Protein levels across formalin-fixed paraffin-embedded rat kidney, lung, leg muscle and testis (1 to 312 of 4064)

Formalin-fixed paraffin-embedded (FFPE) kidney, lung, leg muscle and testis from rats were deparaffinised, and their proteins were extracted with a fast lysis and digestion protocol called Heat n' Beat. Peptides were then measured by label-free data-independent acquisition mass spectrometry. Formalin crosslinks proteins, so FFPE archives need dedicated extraction methods before they can be used for proteomics.

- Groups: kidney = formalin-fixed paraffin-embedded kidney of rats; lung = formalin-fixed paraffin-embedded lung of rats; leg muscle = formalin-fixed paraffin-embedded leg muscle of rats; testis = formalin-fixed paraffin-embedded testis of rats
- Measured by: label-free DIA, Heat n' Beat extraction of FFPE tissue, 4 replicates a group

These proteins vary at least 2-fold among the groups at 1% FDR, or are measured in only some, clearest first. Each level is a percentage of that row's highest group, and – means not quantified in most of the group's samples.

- Pvalb [P02625]: kidney = –, lung = <1, leg muscle = 100, testis = <1
- Myl1 [P02600]: kidney = <1, lung = <1, leg muscle = 100, testis = <1
- Pygm [G3V8V3]: kidney = <1, lung = <1, leg muscle = 100, testis = <1
- Pgam2 [P16290]: kidney = <1, lung = <1, leg muscle = 100, testis = 3
- Ldb3 [A0A0G2K2C4]: kidney = –, lung = <1, leg muscle = 100, testis = <1
- P02761 Major urinary protein: kidney = 100, lung = <1, leg muscle = <1, testis = <1
- Tpm2 [P58775]: kidney = <1, lung = 1, leg muscle = 100, testis = <1
- Agl [D4AEH9]: kidney = 2, lung = 2, leg muscle = 100, testis = <1
- Actn3 [Q8R4I6]: kidney = <1, lung = 2, leg muscle = 100, testis = <1
- Cryz [Q6AYT0]: kidney = 100, lung = 1, leg muscle = <1, testis = 4
- Apobec2 [B4F789]: kidney = –, lung = <1, leg muscle = 100, testis = <1
- Hbb [A0A8I6AUL4]: kidney = 5, lung = 100, leg muscle = 1, testis = <1
- Ckm [A0A0G2JSP8]: kidney = <1, lung = <1, leg muscle = 100, testis = –
- Rida [P52759]: kidney = 100, lung = <1, leg muscle = <1, testis = 3
- Anpep [P15684]: kidney = 100, lung = 6, leg muscle = 3, testis = <1
- Hba-a1 [A0A0A0MP82]: kidney = 6, lung = 100, leg muscle = 1, testis = <1
- Pter [Q63530]: kidney = 100, lung = 3, leg muscle = 2, testis = 1
- Cryab [P23928]: kidney = 31, lung = 6, leg muscle = 100, testis = <1
- Acy1a [Q6AYS7]: kidney = 100, lung = 2, leg muscle = 2, testis = <1
- Fhl1 [Q9WUH4]: kidney = 1, lung = 20, leg muscle = 100, testis = 2
- Ak1 [P39069]: kidney = 3, lung = 2, leg muscle = 100, testis = 1
- Cavin2 [Q66H98]: kidney = 4, lung = 100, leg muscle = 9, testis = 1
- Pfkm [Q52KS1]: kidney = 3, lung = 1, leg muscle = 100, testis = 1
- Hbb-b1 [A0A1K0H3R5]: kidney = 6, lung = 100, leg muscle = 2, testis = <1
- Casq1 [P19633]: kidney = <1, lung = –, leg muscle = 100, testis = –
- Gclc [P19468]: kidney = 100, lung = 1, leg muscle = –, testis = 1
- Myh8 [A0A8I5Y7Z0]: kidney = –, lung = <1, leg muscle = 100, testis = –
- Gclm [P48508]: kidney = 100, lung = 2, leg muscle = <1, testis = 3
- Hspb1 [G3V913]: kidney = 3, lung = 36, leg muscle = 100, testis = 1
- Akr7a3 [P38918]: kidney = 100, lung = <1, leg muscle = –, testis = 4
- Ttn [A0A8I5ZUN3]: kidney = 1, lung = <1, leg muscle = 100, testis = 2
- Aldoa [P05065]: kidney = 2, lung = 2, leg muscle = 100, testis = 1
- Ass1 [P09034]: kidney = 100, lung = 3, leg muscle = 1, testis = 13
- Aldoart2 [Q6AY07]: kidney = 3, lung = 2, leg muscle = 100, testis = 2
- Rgn [Q03336]: kidney = 100, lung = <1, leg muscle = 1, testis = <1
- Gstm5 [Q9Z1B2]: kidney = <1, lung = 2, leg muscle = 3, testis = 100
- Aldh4a1 [P0C2X9]: kidney = 100, lung = 6, leg muscle = 8, testis = 2
- Pdlim5 [Q62920]: kidney = 5, lung = 5, leg muscle = 100, testis = 1
- Gstt3 [A0A8I5ZLR0]: kidney = 100, lung = 10, leg muscle = 2, testis = 21
- Pdlim7 [A0A8I6AH90]: kidney = 2, lung = 6, leg muscle = 100, testis = 1
- Fah [P25093]: kidney = 100, lung = 4, leg muscle = 3, testis = 2
- Hspb6 [P97541]: kidney = <1, lung = 1, leg muscle = 100, testis = –
- Pgm1 [Q499Q4]: kidney = 7, lung = 2, leg muscle = 100, testis = 2
- Asrgl1 [Q8VI04]: kidney = 11, lung = 1, leg muscle = 2, testis = 100
- Des [Q6P725]: kidney = 2, lung = 21, leg muscle = 100, testis = 4
- Pdlim3 [D3ZFR7]: kidney = <1, lung = 7, leg muscle = 100, testis = 3
- Tppp3 [Q5PPN5]: kidney = –, lung = 100, leg muscle = 56, testis = 2
- Vil1 [B5DFA0]: kidney = 100, lung = 1, leg muscle = –, testis = 1
- Pc [A0A8I6AH57]: kidney = 100, lung = 2, leg muscle = 8, testis = 5
- Myh2 [G3V6E1]: kidney = <1, lung = <1, leg muscle = 100, testis = 12
- Dcxr [Q920P0]: kidney = 100, lung = 7, leg muscle = 10, testis = 3
- Gpx4 [P36970]: kidney = 8, lung = 2, leg muscle = 3, testis = 100
- Gstm7 [P08009]: kidney = 2, lung = 3, leg muscle = 9, testis = 100
- Fabp4 [P70623]: kidney = 12, lung = 4, leg muscle = 100, testis = <1
- Smtnl2 [D3ZUC1]: kidney = 2, lung = 3, leg muscle = 100, testis = 1
- Nherf1 [Q9JJ19]: kidney = 100, lung = 6, leg muscle = 1, testis = 3
- Gpx3 [P23764]: kidney = 100, lung = 22, leg muscle = 9, testis = 2
- Isyna1 [Q6AYK3]: kidney = 5, lung = 8, leg muscle = 2, testis = 100
- Idh2 [P56574]: kidney = 100, lung = 17, leg muscle = 45, testis = 2
- Gpd1 [O35077]: kidney = 21, lung = 3, leg muscle = 100, testis = 10
- Hmgcs2 [P22791]: kidney = 1, lung = 4, leg muscle = 4, testis = 100
- Acy3 [Q5M876]: kidney = 100, lung = 3, leg muscle = –, testis = 1
- Slc4a1 [P23562]: kidney = 9, lung = 100, leg muscle = 4, testis = 1
- S100a4 [P05942]: kidney = 4, lung = 100, leg muscle = 16, testis = 2
- Fbp1 [P19112]: kidney = 100, lung = <1, leg muscle = 22, testis = 12
- Cav1 [P41350]: kidney = 3, lung = 100, leg muscle = 28, testis = 6
- Atp1a1 [P06685]: kidney = 100, lung = 6, leg muscle = 9, testis = 3
- ENSRNOG00000069655 [A0A8I6AD02]: kidney = 12, lung = 3, leg muscle = 100, testis = 4
- Gatm [P50442]: kidney = 100, lung = 1, leg muscle = –, testis = 2
- Pcbd1 [P61459]: kidney = 100, lung = 5, leg muscle = 3, testis = 3
- Oxct1 [B2GV06]: kidney = 100, lung = 6, leg muscle = 13, testis = 2
- Prx [Q63425]: kidney = 47, lung = 100, leg muscle = 10, testis = 2
- Eno3 [P15429]: kidney = 12, lung = 2, leg muscle = 100, testis = 4
- Scgb1a1 [P17559]: kidney = <1, lung = 100, leg muscle = –, testis = –
- Myom2 [G3V7K1]: kidney = 1, lung = <1, leg muscle = 100, testis = <1
- Aldh7a1 [Q64057]: kidney = 100, lung = 6, leg muscle = 4, testis = 8
- Hspa4l [F7F2F3]: kidney = 2, lung = <1, leg muscle = 52, testis = 100
- Gsta2 [P04903]: kidney = 100, lung = 12, leg muscle = 1, testis = 22
- Myh3 [P12847]: kidney = –, lung = <1, leg muscle = 100, testis = –
- AABR07025010.1 [D3ZGY4]: kidney = 11, lung = 3, leg muscle = 100, testis = 4
- Bcam [Q9ESS6]: kidney = 17, lung = 100, leg muscle = 16, testis = 3
- Ppic [F7FHM1]: kidney = 100, lung = 27, leg muscle = 20, testis = 2
- Nasp [Q66HD3]: kidney = 2, lung = 3, leg muscle = 1, testis = 100
- Tagln2 [Q5XFX0]: kidney = 25, lung = 100, leg muscle = 17, testis = 4
- Glud1 [P10860]: kidney = 100, lung = 14, leg muscle = 10, testis = 4
- Akr1a1 [P51635]: kidney = 100, lung = 8, leg muscle = 4, testis = 10
- Aldh6a1 [Q02253]: kidney = 100, lung = 4, leg muscle = 7, testis = 5
- Ndrg1 [Q6JE36]: kidney = 100, lung = 4, leg muscle = 4, testis = 5
- A1m [Q63041]: kidney = 18, lung = 100, leg muscle = 16, testis = 4
- Bin1 [A0A8I6A3N4]: kidney = 3, lung = 3, leg muscle = 100, testis = 3
- Pgp [D3ZDK7]: kidney = 4, lung = 3, leg muscle = 11, testis = 100
- Postn [A0A0G2K692]: kidney = 4, lung = 100, leg muscle = 36, testis = 2
- Ldha [P04642]: kidney = 6, lung = 9, leg muscle = 100, testis = 3
- Ugdh [G3V6C4]: kidney = 100, lung = 8, leg muscle = 5, testis = 3
- Dpep1 [P31430]: kidney = 48, lung = 100, leg muscle = 2, testis = 14
- Nit2 [Q497B0]: kidney = 100, lung = 9, leg muscle = 12, testis = 4
- Col2a1 [P05539]: kidney = <1, lung = 2, leg muscle = 100, testis = 11
- Cavin1 [P85125]: kidney = 5, lung = 100, leg muscle = 34, testis = 6
- Anxa3 [P14669]: kidney = 11, lung = 100, leg muscle = 18, testis = 3
- Synpo2 [A0A8I5ZYK1]: kidney = 3, lung = 8, leg muscle = 100, testis = 2
- Atp1b1 [P07340]: kidney = 100, lung = 3, leg muscle = 10, testis = 4
- Ndrg2 [Q8VBU2]: kidney = 3, lung = 9, leg muscle = 100, testis = 3
- Ehhadh [P07896]: kidney = 100, lung = 2, leg muscle = 10, testis = 1
- Pyroxd2 [Q68FT3]: kidney = 100, lung = 2, leg muscle = –, testis = 4
- Cpq [Q6IRK9]: kidney = 100, lung = 13, leg muscle = 8, testis = 5
- Adipoq [A0A0G2K845]: kidney = 4, lung = 16, leg muscle = 100, testis = 2
- Cryl1 [Q811X6]: kidney = 100, lung = 9, leg muscle = 2, testis = 2
- Glul [P09606]: kidney = 100, lung = 3, leg muscle = 19, testis = 99
- Hspa12b [D3ZVM5]: kidney = 13, lung = 100, leg muscle = 20, testis = 3
- Bhmt2 [Q68FT5]: kidney = 100, lung = <1, leg muscle = 11, testis = 10
- Myl4 [P17209]: kidney = –, lung = 1, leg muscle = 100, testis = <1
- Synm [G3V9G5]: kidney = 2, lung = 60, leg muscle = 100, testis = 8
- Acyp2 [P35745]: kidney = 6, lung = 3, leg muscle = 100, testis = 6
- Adss1 [M0R629]: kidney = 3, lung = 2, leg muscle = 100, testis = 2
- Cdh13 [A0A8I6G502]: kidney = 6, lung = 15, leg muscle = 100, testis = 2
- Gys1 [A2RRU1]: kidney = 7, lung = 10, leg muscle = 100, testis = 3
- Ca1 [B0BNN3]: kidney = 4, lung = 100, leg muscle = 1, testis = <1
- Ybx3 [Q62764]: kidney = 3, lung = 7, leg muscle = 60, testis = 100
- Bdh2 [D4A1J4]: kidney = 100, lung = 6, leg muscle = 12, testis = 3
- Slc2a3 [A0A0G2JSJ3]: kidney = –, lung = 1, leg muscle = –, testis = 100
- Myh14 [F1LNF0]: kidney = 18, lung = 100, leg muscle = 14, testis = 3
- Aldh1a1 [P51647]: kidney = 92, lung = 100, leg muscle = 5, testis = 59
- Pklr [P12928]: kidney = 10, lung = 3, leg muscle = 100, testis = 7
- Flnc [D3ZHA0]: kidney = 3, lung = 4, leg muscle = 100, testis = 1
- Oplah [A0A8I5ZZD3]: kidney = 100, lung = 6, leg muscle = 14, testis = 7
- Col1a1 [P02454]: kidney = 2, lung = 14, leg muscle = 100, testis = 14
- Mpst [P97532]: kidney = 100, lung = 17, leg muscle = 31, testis = 5
- Acta1 [P68136]: kidney = 6, lung = 8, leg muscle = 100, testis = 4
- Q5U2Q3 Ester hydrolase C11orf54 homolog: kidney = 100, lung = 7, leg muscle = –, testis = 3
- LOC134480898 [A0A0G2K7M1]: kidney = 15, lung = 4, leg muscle = 100, testis = 5
- Cat [P04762]: kidney = 100, lung = 18, leg muscle = 6, testis = 4
- Icam2 [Q6AXM6]: kidney = 20, lung = 100, leg muscle = 15, testis = 2
- Ezr [P31977]: kidney = 100, lung = 55, leg muscle = 6, testis = 4
- Mb [Q9QZ76]: kidney = –, lung = 1, leg muscle = 100, testis = –
- S100a6 [P05964]: kidney = 9, lung = 100, leg muscle = 9, testis = 4
- Pdha1 [A0A0G2JW90]: kidney = 100, lung = 15, leg muscle = 82, testis = 5
- Tpi1 [A0A8L2QAQ2]: kidney = 17, lung = 3, leg muscle = 100, testis = 6
- Acadm [P08503]: kidney = 100, lung = 9, leg muscle = 40, testis = 4
- Gapdhs [Q9ESV6]: kidney = 11, lung = 4, leg muscle = 100, testis = 5
- Msra [Q923M1]: kidney = 100, lung = 5, leg muscle = 2, testis = 3
- Gcdh [A0A8I5ZN89]: kidney = 100, lung = 5, leg muscle = 11, testis = 5
- Myl3 [P16409]: kidney = 5, lung = 3, leg muscle = 100, testis = <1
- Ggt1 [P07314]: kidney = 100, lung = <1, leg muscle = –, testis = –
- Lmcd1 [Q6AYF2]: kidney = 20, lung = 60, leg muscle = 100, testis = 3
- Myom1 [A0A8I6GBP8]: kidney = 12, lung = 1, leg muscle = 100, testis = –
- Gapdhl6 [Q498M9]: kidney = 9, lung = 3, leg muscle = 100, testis = 3
- Slc25a12 [A0A8W1B2M1]: kidney = 27, lung = 12, leg muscle = 100, testis = 2
- Sptb [A0A8I6AWM3]: kidney = 10, lung = 100, leg muscle = 58, testis = 4
- Aldoc [P09117]: kidney = 4, lung = 3, leg muscle = 100, testis = 6
- Gimap4 [Q6IRE3]: kidney = 13, lung = 100, leg muscle = 21, testis = 2
- ENSRNOG00000068856 [A0A8I5ZWK4]: kidney = 13, lung = 4, leg muscle = 100, testis = 6
- Gpx1 [P04041]: kidney = 100, lung = 45, leg muscle = 27, testis = 6
- Comt [P22734]: kidney = 100, lung = 11, leg muscle = 7, testis = 5
- Ogn [A0A1W2Q6Q0]: kidney = 4, lung = 53, leg muscle = 100, testis = 21
- Tkfc [Q4KLZ6]: kidney = 100, lung = 4, leg muscle = –, testis = 46
- Amacr [P70473]: kidney = 100, lung = 2, leg muscle = 6, testis = 2
- Ehd2 [Q4V8H8]: kidney = 7, lung = 100, leg muscle = 34, testis = 6
- Gsta4 [P14942]: kidney = 100, lung = 70, leg muscle = 3, testis = 66
- Kyat1 [A0A8I6AEE2]: kidney = 100, lung = 6, leg muscle = 9, testis = 11
- Col1a2 [F1LS40]: kidney = 2, lung = 12, leg muscle = 100, testis = 16
- Abcg2 [Q80W57]: kidney = 100, lung = 2, leg muscle = –, testis = <1
- Anxa4 [A0A0G2K4E9]: kidney = 41, lung = 100, leg muscle = 21, testis = 6
- Tmlhe [Q91ZW6]: kidney = 100, lung = 5, leg muscle = 6, testis = 2
- Ipo5 [D4A781]: kidney = 7, lung = 13, leg muscle = 16, testis = 100
- Jph2 [Q2PS20]: kidney = –, lung = 3, leg muscle = 100, testis = 1
- Akr7a2 [Q8CG45]: kidney = 100, lung = 6, leg muscle = 8, testis = 16
- Anxa1 [P07150]: kidney = 37, lung = 100, leg muscle = 23, testis = 5
- F13a1 [G3V811]: kidney = 3, lung = 93, leg muscle = 100, testis = 20
- Frrs1 [A0A8I6A2I6]: kidney = 100, lung = 7, leg muscle = –, testis = 4
- Tnnt1 [Q7TNB2]: kidney = –, lung = <1, leg muscle = 100, testis = –
- Cmbl [Q7TP52]: kidney = 100, lung = 5, leg muscle = 65, testis = 11
- Cirbp [P60825]: kidney = 6, lung = 9, leg muscle = 11, testis = 100
- Ggct [D3ZPV8]: kidney = 100, lung = 3, leg muscle = –, testis = 11
- Pebp1 [P31044]: kidney = 17, lung = 5, leg muscle = 11, testis = 100
- Acsl1 [P18163]: kidney = 34, lung = 7, leg muscle = 100, testis = 6
- Asns [P49088]: kidney = 4, lung = 17, leg muscle = –, testis = 100
- Abhd14b [Q6DGG1]: kidney = 100, lung = 8, leg muscle = 5, testis = 4
- Decr2 [Q9Z2M4]: kidney = 100, lung = 2, leg muscle = –, testis = 2
- Pbld [Q68G31]: kidney = 100, lung = 4, leg muscle = –, testis = 3
- Trim72 [A0JPQ4]: kidney = 4, lung = 3, leg muscle = 100, testis = –
- Pls3 [Q63598]: kidney = 35, lung = 100, leg muscle = 11, testis = 3
- Col6a5 [A0A8I5ZRM4]: kidney = 3, lung = 100, leg muscle = 12, testis = 20
- Akr1c15 [D3ZF77]: kidney = 64, lung = 100, leg muscle = 4, testis = <1
- Pkm [A0A8L2Q7B9]: kidney = 5, lung = 6, leg muscle = 100, testis = 9
- Diablol1 [D4A7Z5]: kidney = 2, lung = 4, leg muscle = –, testis = 100
- Col6a6 [D3ZL10]: kidney = 6, lung = 100, leg muscle = 96, testis = 14
- Galm [Q66HG4]: kidney = 100, lung = 12, leg muscle = 6, testis = 6
- Carnmt1 [A0A0H2UHK4]: kidney = 2, lung = 5, leg muscle = 100, testis = 5
- Itgam [A0A0G2K4L8]: kidney = 12, lung = 66, leg muscle = 100, testis = 2
- Coq8a [Q5BJQ0]: kidney = 14, lung = 5, leg muscle = 100, testis = 6
- Fahd1 [Q6AYQ8]: kidney = 100, lung = 6, leg muscle = 6, testis = 4
- Ropn1l [A0A0G2K0B7]: kidney = 2, lung = –, leg muscle = –, testis = 100
- Ehd4 [Q8R3Z7]: kidney = 20, lung = 100, leg muscle = 14, testis = 5
- LOC497940 [A0A8I6A1Q6]: kidney = –, lung = –, leg muscle = 100, testis = 2
- Gsta3 [P04904]: kidney = 100, lung = 30, leg muscle = 5, testis = 70
- Bphl [F7FBS0]: kidney = 100, lung = 7, leg muscle = 4, testis = 2
- Npm3 [D3ZYK9]: kidney = 5, lung = 6, leg muscle = 8, testis = 100
- Acss1 [D3ZZN3]: kidney = 100, lung = 6, leg muscle = 8, testis = 12
- Cyb5a [P00173]: kidney = 100, lung = 58, leg muscle = 28, testis = 7
- Nherf2 [A0A8I5ZPM4]: kidney = 30, lung = 100, leg muscle = 8, testis = 2
- Fmo3 [Q9EQ76]: kidney = 100, lung = 17, leg muscle = –, testis = 4
- Pm20d1 [F1M0Q9]: kidney = 100, lung = 2, leg muscle = 10, testis = 1
- Itga1 [P18614]: kidney = 43, lung = 100, leg muscle = 19, testis = 6
- Fbp2 [Q9Z1N1]: kidney = 2, lung = 6, leg muscle = 100, testis = 3
- Aldh1l1 [P28037]: kidney = 100, lung = 6, leg muscle = 30, testis = 21
- Oat [P04182]: kidney = 100, lung = 7, leg muscle = 6, testis = 6
- ENSRNOG00000068792 [A0A0G2JWC0]: kidney = 10, lung = 4, leg muscle = 100, testis = 3
- Ssna1 [B2RZ20]: kidney = 3, lung = 2, leg muscle = –, testis = 100
- Lgals5 [P47967]: kidney = 6, lung = 100, leg muscle = 2, testis = 5
- Rgs12 [D4AB55]: kidney = 3, lung = 2, leg muscle = 100, testis = <1
- Suox [A0A8I6ABF6]: kidney = 100, lung = 7, leg muscle = 8, testis = 4
- Atp2a3 [D3ZHJ6]: kidney = <1, lung = 1, leg muscle = 100, testis = –
- Capn2 [Q07009]: kidney = 30, lung = 100, leg muscle = 39, testis = 6
- Cubn [O70244]: kidney = 100, lung = –, leg muscle = –, testis = 2
- Dnm1 [P21575]: kidney = 1, lung = 12, leg muscle = 100, testis = 13
- Fbln5 [Q9WVH8]: kidney = 6, lung = 100, leg muscle = 12, testis = 14
- Fga [A0A8I6A5L4]: kidney = 19, lung = 100, leg muscle = 19, testis = 6
- Thnsl2 [A0A8L2Q4L2]: kidney = 100, lung = 5, leg muscle = 7, testis = 12
- Crip2 [P36201]: kidney = 17, lung = 100, leg muscle = 17, testis = 4
- Hdac6 [A0A8I6GM68]: kidney = 100, lung = 16, leg muscle = 5, testis = 41
- Cfap36 [Q4V8E4]: kidney = 2, lung = 2, leg muscle = –, testis = 100
- Gyg1 [O08730]: kidney = 6, lung = 20, leg muscle = 100, testis = 4
- Pgk1 [P16617]: kidney = 30, lung = 11, leg muscle = 100, testis = 7
- Bckdha [P11960]: kidney = 100, lung = 8, leg muscle = 28, testis = 7
- Itgb1 [A0A8I6GKJ1]: kidney = 40, lung = 100, leg muscle = 24, testis = 8
- Clic1 [Q6MG61]: kidney = 100, lung = 39, leg muscle = 13, testis = 4
- Lama5 [F1MAN8]: kidney = 53, lung = 100, leg muscle = 22, testis = 8
- Aif1l [D3ZRD9]: kidney = 100, lung = 1, leg muscle = –, testis = 6
- Slc4a4 [A0A8L2QHQ0]: kidney = 100, lung = 1, leg muscle = –, testis = –
- Gapdh-ps17 [D3ZME3]: kidney = 14, lung = 6, leg muscle = 100, testis = 5
- Sec14l3 [Q9Z1J8]: kidney = –, lung = 100, leg muscle = –, testis = 2
- Msn [A0A8I5ZUJ9]: kidney = 49, lung = 100, leg muscle = 11, testis = 5
- Septin4 [A0JN02]: kidney = 19, lung = 100, leg muscle = 4, testis = 2
- Adh1 [P06757]: kidney = 100, lung = 48, leg muscle = 5, testis = 69
- Eci3 [Q5M884]: kidney = 100, lung = 4, leg muscle = –, testis = 3
- Col14a1 [A0A8I6AK67]: kidney = 2, lung = 6, leg muscle = 100, testis = 4
- Ahnak [A0A0G2JUA5]: kidney = 13, lung = 100, leg muscle = 36, testis = 8
- Larp4b [A0A8I6AUI4]: kidney = 7, lung = 3, leg muscle = 100, testis = 2
- Cndp2 [Q6Q0N1]: kidney = 100, lung = 23, leg muscle = 11, testis = 8
- Hykk [D3ZUX1]: kidney = 100, lung = 5, leg muscle = –, testis = 2
- Csad [Q64611]: kidney = 100, lung = 7, leg muscle = 6, testis = 2
- Rtn2 [A0A8I6AVP6]: kidney = –, lung = 2, leg muscle = 100, testis = –
- Ace [P47820]: kidney = 4, lung = 100, leg muscle = 7, testis = 85
- Susd2 [A0A0G2K0Q8]: kidney = 100, lung = 88, leg muscle = 11, testis = 7
- Cnn3 [P37397]: kidney = 63, lung = 100, leg muscle = 23, testis = 9
- Tnxb [A0A8I6AJ44]: kidney = 8, lung = 32, leg muscle = 100, testis = 4
- Dpp4 [A0A0G2JTX5]: kidney = 100, lung = 32, leg muscle = 2, testis = 10
- Pccb [Q68FZ8]: kidney = 100, lung = 10, leg muscle = 22, testis = 9
- Fh [P14408]: kidney = 100, lung = 11, leg muscle = 62, testis = 8
- Psat1 [A0A0G2K931]: kidney = 100, lung = 5, leg muscle = 5, testis = 45
- Ethe1 [B0BNJ4]: kidney = 100, lung = 6, leg muscle = 6, testis = 12
- Tmem109 [Q6AYQ4]: kidney = 12, lung = 58, leg muscle = 100, testis = 6
- Hsp90aa1 [P82995]: kidney = 16, lung = 16, leg muscle = 9, testis = 100
- Aldob [Q66HT1]: kidney = 100, lung = 1, leg muscle = 26, testis = 3
- Atp6v1a [D4A133]: kidney = 100, lung = 13, leg muscle = 9, testis = 15
- Dcaf6 [A0A8I5Y6I7]: kidney = 5, lung = 10, leg muscle = 100, testis = 60
- Aamdc [A0A8I6GHU8]: kidney = 12, lung = 6, leg muscle = 34, testis = 100
- Ctsa [A0A8I6ARV9]: kidney = 100, lung = 11, leg muscle = 8, testis = 5
- Hspa12a [D3ZC55]: kidney = 100, lung = 33, leg muscle = 17, testis = 7
- Grhpr [A0A8J8XIM5]: kidney = 100, lung = 8, leg muscle = 28, testis = 18
- Limch1 [A0A8I6AJT8]: kidney = 15, lung = 100, leg muscle = 33, testis = 5
- Gsr [A0A8I6A0A3]: kidney = 100, lung = 27, leg muscle = 10, testis = 7
- Fabp3 [P07483]: kidney = 69, lung = 3, leg muscle = 100, testis = 75
- Psip1 [Q812D1]: kidney = 6, lung = 8, leg muscle = 4, testis = 100
- Me1 [A0A0G2K1S6]: kidney = 28, lung = 8, leg muscle = 30, testis = 100
- Bckdhb [P35738]: kidney = 100, lung = 11, leg muscle = 23, testis = 6
- Atp6v1b2 [P62815]: kidney = 100, lung = 13, leg muscle = 9, testis = 15
- Fhl3 [A0A8I5ZYD8]: kidney = 10, lung = 9, leg muscle = 100, testis = 7
- Chdh [Q6UPE0]: kidney = 100, lung = 4, leg muscle = 43, testis = 10
- Ldhd [A0A0G2K1W9]: kidney = 100, lung = –, leg muscle = 8, testis = 1
- Coq9 [Q68FT1]: kidney = 39, lung = 6, leg muscle = 100, testis = 15
- Gmpr [F1LRV6]: kidney = 10, lung = 16, leg muscle = 100, testis = 6
- Mug1 [D4A6E3]: kidney = 15, lung = 100, leg muscle = 16, testis = 8
- Actbl2 [D3ZRN3]: kidney = 10, lung = 14, leg muscle = 100, testis = 5
- Suclg2 [F1LPV8]: kidney = 100, lung = 17, leg muscle = 12, testis = 7
- Fgb [P14480]: kidney = 20, lung = 100, leg muscle = 20, testis = 6
- S100a11 [Q6B345]: kidney = 21, lung = 100, leg muscle = 16, testis = 3
- Sccpdh [Q6AY30]: kidney = 23, lung = 8, leg muscle = 10, testis = 100
- Gstm1 [P04905]: kidney = 6, lung = 12, leg muscle = 5, testis = 100
- Phkb [A0A8J8YFM3]: kidney = 6, lung = 6, leg muscle = 100, testis = 3
- Pon3 [Q68FP2]: kidney = 7, lung = 100, leg muscle = 18, testis = 6
- Upp1 [F7F0D5]: kidney = 24, lung = 100, leg muscle = 30, testis = 5
- Lyz1 [P00697]: kidney = 100, lung = 95, leg muscle = 4, testis = 2
- Cacna2d1 [A0A8J8XTR6]: kidney = 5, lung = 12, leg muscle = 100, testis = 4
- Khdrbs3 [F1LMN8]: kidney = 4, lung = 6, leg muscle = –, testis = 100
- Lrp2 [P98158]: kidney = 100, lung = 1, leg muscle = 6, testis = 2
- Dcn [Q01129]: kidney = 5, lung = 16, leg muscle = 100, testis = 10
- Echs1 [P14604]: kidney = 100, lung = 12, leg muscle = 34, testis = 8
- Acyp1 [D4A6X4]: kidney = 12, lung = 10, leg muscle = 12, testis = 100
- Tns1 [A0A8I6A4G0]: kidney = 38, lung = 100, leg muscle = 18, testis = 8
- Gss [P46413]: kidney = 100, lung = 4, leg muscle = 5, testis = 5
- Ambp [Q64240]: kidney = 100, lung = 59, leg muscle = 25, testis = 4
- Dbt [A0A8I6A4P4]: kidney = 100, lung = 19, leg muscle = 23, testis = 8
- Ppp4r1 [Q8VI02]: kidney = 7, lung = 8, leg muscle = 100, testis = 56
- Pabpc1 [Q9EPH8]: kidney = 20, lung = 21, leg muscle = 7, testis = 100
- Mccc2 [Q5XIT9]: kidney = 100, lung = 9, leg muscle = 18, testis = 12
- Myo1c [A0A8I6ASB9]: kidney = 38, lung = 100, leg muscle = 32, testis = 7
- Cdh5 [A0A0G2K0I6]: kidney = 14, lung = 100, leg muscle = 20, testis = 6
- Gda [Q9WTT6]: kidney = 9, lung = 100, leg muscle = 24, testis = 16
- Ank1 [A0A8I5ZJ94]: kidney = 7, lung = 100, leg muscle = 17, testis = 11
- Ybx2 [D4A3P0]: kidney = 8, lung = 7, leg muscle = 18, testis = 100
- Ndufs6l1 [A0A8I6GLD7]: kidney = 100, lung = 10, leg muscle = 85, testis = 18
- Lama2 [A0A0G2JWX2]: kidney = 8, lung = 20, leg muscle = 100, testis = 13
- Trim28 [O08629]: kidney = 11, lung = 15, leg muscle = 7, testis = 100
- Tnnc2 [Q304F3]: kidney = 8, lung = 15, leg muscle = 100, testis = 28
- Gsn [A0A8I6AJ14]: kidney = 31, lung = 100, leg muscle = 43, testis = 10
- Mustn1 [Q80XX4]: kidney = –, lung = 5, leg muscle = 100, testis = 3
- Palm [A0A8I6AUR8]: kidney = 100, lung = 54, leg muscle = 26, testis = 9
- Mcam [Q9EPF2]: kidney = 13, lung = 100, leg muscle = 27, testis = 9
- Nrdc [D3ZQ59]: kidney = 8, lung = 9, leg muscle = 9, testis = 100
- Got1 [P13221]: kidney = 30, lung = 6, leg muscle = 100, testis = 7
- Acat1 [P17764]: kidney = 100, lung = 12, leg muscle = 35, testis = 9

Skeletal muscle proteins such as parvalbumin, myosin light chain 1/3, glycogen phosphorylase, creatine kinase M-type and actinin alpha 3 peak sharply in leg muscle. Kidney is marked by aminopeptidase N, major urinary protein, quinone oxidoreductase and glutathione-synthesis enzymes (Gclc, Gclm). Hemoglobin chains and caveolae-associated protein 2 peak in lung, which holds a lot of blood, so part of the lung profile reflects blood.